Proteome of mouse gastrocnemius muscle with muscle-specific tafazzin knockout on high-fat diets with or without fish oil

Tafazzin (TAZ) remodels cardiolipin, the signature phospholipid of the inner mitochondrial membrane, and its loss causes Barth syndrome, an X-linked disorder of muscle and heart. Male control mice (floxed Taz without Cre) and mice lacking Taz only in skeletal muscle (floxed Taz with a skeletal actin-driven Cre) were fed for 10 weeks either a high-fat diet or a matched high-fat diet containing menhaden fish oil rich in the omega-3 fatty acids EPA and DHA. Whole gastrocnemius muscle was then analysed by label-free proteomics.

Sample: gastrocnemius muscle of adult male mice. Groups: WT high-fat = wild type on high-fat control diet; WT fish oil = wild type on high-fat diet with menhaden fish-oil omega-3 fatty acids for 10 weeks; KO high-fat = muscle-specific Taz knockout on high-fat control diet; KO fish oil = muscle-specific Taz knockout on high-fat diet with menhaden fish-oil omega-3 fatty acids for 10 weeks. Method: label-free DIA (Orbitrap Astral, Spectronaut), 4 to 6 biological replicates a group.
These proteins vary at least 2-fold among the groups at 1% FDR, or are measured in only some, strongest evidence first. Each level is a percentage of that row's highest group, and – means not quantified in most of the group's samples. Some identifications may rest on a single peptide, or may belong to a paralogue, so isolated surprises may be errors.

Phosphoserine aminotransferase (Psat1): WT high-fat = –, WT fish oil = 8, KO high-fat = 100, KO fish oil = 83; Asparagine synthetase [glutamine-hydrolyzing] (Asns): WT high-fat = –, WT fish oil = 9, KO high-fat = 96, KO fish oil = 100; Large neutral amino acids transporter small subunit 1 (Slc7a5): WT high-fat = 17, WT fish oil = 13, KO high-fat = 100, KO fish oil = 81; Mitochondrial import inner membrane translocase subunit Tim8 B (Timm8b): WT high-fat = 38, WT fish oil = 38, KO high-fat = 100, KO fish oil = 95; Phosphoenolpyruvate carboxykinase [GTP], mitochondrial (Pck2): WT high-fat = 33, WT fish oil = 28, KO high-fat = 91, KO fish oil = 100; Phytanoyl-CoA dioxygenase domain-containing protein 1 (Phyhd1): WT high-fat = 28, WT fish oil = 33, KO high-fat = 93, KO fish oil = 100; Starch-binding domain-containing protein 1 (Stbd1): WT high-fat = 27, WT fish oil = 37, KO high-fat = 75, KO fish oil = 100; Mitochondrial 10-formyltetrahydrofolate dehydrogenase (Aldh1l2): WT high-fat = 29, WT fish oil = 33, KO high-fat = 100, KO fish oil = 84; Glycine--tRNA ligase (Gars1): WT high-fat = 41, WT fish oil = 41, KO high-fat = 100, KO fish oil = 82; Serine/threonine-protein phosphatase PGAM5, mitochondrial (Pgam5): WT high-fat = 47, WT fish oil = 52, KO high-fat = 99, KO fish oil = 100; Transmembrane protein 126A (Tmem126a): WT high-fat = 83, WT fish oil = 100, KO high-fat = 41, KO fish oil = 50; Acyl-CoA dehydrogenase family member 11 (Acad11): WT high-fat = 47, WT fish oil = 100, KO high-fat = 36, KO fish oil = 80; Calcium uniporter protein, mitochondrial (Mcu): WT high-fat = 100, WT fish oil = 93, KO high-fat = 45, KO fish oil = 43; Holocytochrome c-type synthase (Hccs): WT high-fat = 94, WT fish oil = 100, KO high-fat = 42, KO fish oil = 42; Peroxisomal acyl-coenzyme A oxidase 1 (Acox1): WT high-fat = 41, WT fish oil = 87, KO high-fat = 35, KO fish oil = 100; Prostaglandin E synthase 2 (Ptges2): WT high-fat = 99, WT fish oil = 100, KO high-fat = 49, KO fish oil = 46.
Transmembrane protein 65 (Tmem65): WT high-fat = 100, WT fish oil = 100, KO high-fat = 36, KO fish oil = 36; Acyl-coenzyme A thioesterase 2, mitochondrial (Acot2): WT high-fat = 38, WT fish oil = 37, KO high-fat = 92, KO fish oil = 100; Perilipin-3 (Plin3): WT high-fat = 32, WT fish oil = 41, KO high-fat = 84, KO fish oil = 100; Diablo IAP-binding mitochondrial protein (Diablo): WT high-fat = 35, WT fish oil = 52, KO high-fat = 77, KO fish oil = 100; Phosphoserine phosphatase (Psph): WT high-fat = 46, WT fish oil = 47, KO high-fat = 100, KO fish oil = 79; Pyrroline-5-carboxylate reductase 2 (Pycr2): WT high-fat = 37, WT fish oil = 41, KO high-fat = 86, KO fish oil = 100; Plasminogen receptor (KT) (Plgrkt): WT high-fat = 50, WT fish oil = 44, KO high-fat = 100, KO fish oil = 96; NADH-cytochrome b5 reductase 1 (Cyb5r1): WT high-fat = 48, WT fish oil = 54, KO high-fat = 95, KO fish oil = 100; Cytochrome c, somatic (Cycs): WT high-fat = 94, WT fish oil = 100, KO high-fat = 50, KO fish oil = 54; Cadherin-like and PC-esterase domain containing 1 (Cped1): WT high-fat = 26, WT fish oil = 23, KO high-fat = 40, KO fish oil = 100; Protein FAM185A (Fam185a): WT high-fat = 44, WT fish oil = 40, KO high-fat = 93, KO fish oil = 100; Exportin-T (Xpot): WT high-fat = 53, WT fish oil = 35, KO high-fat = 77, KO fish oil = 100; Ankyrin repeat domain-containing protein 2 (Ankrd2): WT high-fat = 99, WT fish oil = 100, KO high-fat = 44, KO fish oil = 44; Wolframin (Wfs1): WT high-fat = 48, WT fish oil = 57, KO high-fat = 78, KO fish oil = 100; Nondiscriminating glutamyl-tRNA synthetase EARS2, mitochondrial (Ears2): WT high-fat = 49, WT fish oil = 60, KO high-fat = 96, KO fish oil = 100; SPARC-related modular calcium-binding protein 2 (Smoc2): WT high-fat = 87, WT fish oil = 100, KO high-fat = 54, KO fish oil = 47.
Calcium uptake protein 1, mitochondrial (Micu1): WT high-fat = 100, WT fish oil = 79, KO high-fat = 42, KO fish oil = 48; Calcium uptake protein 2, mitochondrial (Micu2): WT high-fat = 100, WT fish oil = 92, KO high-fat = 30, KO fish oil = 50; Aspartoacylase (Aspa): WT high-fat = 97, WT fish oil = 100, KO high-fat = 51, KO fish oil = 42; Amine oxidase [flavin-containing] B (Maob): WT high-fat = 100, WT fish oil = 97, KO high-fat = 61, KO fish oil = 48; Myoglobin (Mb): WT high-fat = 100, WT fish oil = 96, KO high-fat = 52, KO fish oil = 48; Protein PET100 homolog, mitochondrial (Pet100): WT high-fat = 68, WT fish oil = 100, KO high-fat = 43, KO fish oil = 55; SH2B adapter protein 1 (Sh2b1): WT high-fat = 74, WT fish oil = 35, KO high-fat = 78, KO fish oil = 100; H-2 class I histocompatibility antigen, Q10 alpha chain (H2-Q10): WT high-fat = 100, WT fish oil = 36, KO high-fat = 59, KO fish oil = 27; Alpha-amylase 1 (Amy1): WT high-fat = 100, WT fish oil = 93, KO high-fat = 47, KO fish oil = 48; Complement component C8 alpha chain (C8a): WT high-fat = 30, WT fish oil = 83, KO high-fat = 65, KO fish oil = 100; Exostosin-like 1 (Extl1): WT high-fat = 48, WT fish oil = 51, KO high-fat = 82, KO fish oil = 100; Tyrosine--tRNA ligase, mitochondrial (Yars2): WT high-fat = 45, WT fish oil = 73, KO high-fat = 98, KO fish oil = 100; Immunoglobulin heavy constant gamma 2B (Ighg2b): WT high-fat = 35, WT fish oil = 100, KO high-fat = 78, KO fish oil = 93; Small ribosomal subunit protein mS34 (Mrps34): WT high-fat = 43, WT fish oil = 65, KO high-fat = 88, KO fish oil = 100; Growth factor receptor-bound protein 14 (Grb14): WT high-fat = 76, WT fish oil = 100, KO high-fat = 48, KO fish oil = 50; ATP-binding cassette sub-family D member 1 (Abcd1): WT high-fat = 47, WT fish oil = 81, KO high-fat = 76, KO fish oil = 100.
Mitochondrial import inner membrane translocase subunit Tim17-A (Timm17a): WT high-fat = 40, WT fish oil = 60, KO high-fat = 100, KO fish oil = 77; Dimethyladenosine transferase 1, mitochondrial (Tfb1m): WT high-fat = 58, WT fish oil = 46, KO high-fat = 83, KO fish oil = 100; Ezrin (Ezr): WT high-fat = 100, WT fish oil = 67, KO high-fat = 60, KO fish oil = 45; Consortin (Cnst): WT high-fat = 100, WT fish oil = 88, KO high-fat = 50, KO fish oil = 56; Ankyrin repeat and SOCS box protein 4 (Asb4): WT high-fat = 100, WT fish oil = 89, KO high-fat = 64, KO fish oil = 45; Carboxylesterase 1D (Ces1d): WT high-fat = 100, WT fish oil = 83, KO high-fat = 48, KO fish oil = 51; RAD50-interacting protein 1 (Rint1): WT high-fat = –, WT fish oil = 50, KO high-fat = 100, KO fish oil = 78.

The clearest pattern is genotype-driven: enzymes of serine, asparagine and proline synthesis, one-carbon metabolism and amino-acid transport (Psat1, Asns, Psph, Pycr2, Aldh1l2, Slc7a5), typical targets of the ATF4 integrated stress response to mitochondrial dysfunction, are higher in knockout muscle on both diets, with Psat1 and Asns not detected in wild-type muscle on the high-fat diet and barely detected on fish oil. Cytochrome c, holocytochrome c synthase, the calcium uniporter MCU and myoglobin are roughly halved in knockouts, fitting a loss of oxidative capacity. Peroxisomal acyl-CoA oxidase 1 is highest in the fish-oil groups of both genotypes, as expected from PPARα-driven peroxisomal oxidation of long-chain polyunsaturated fatty acids.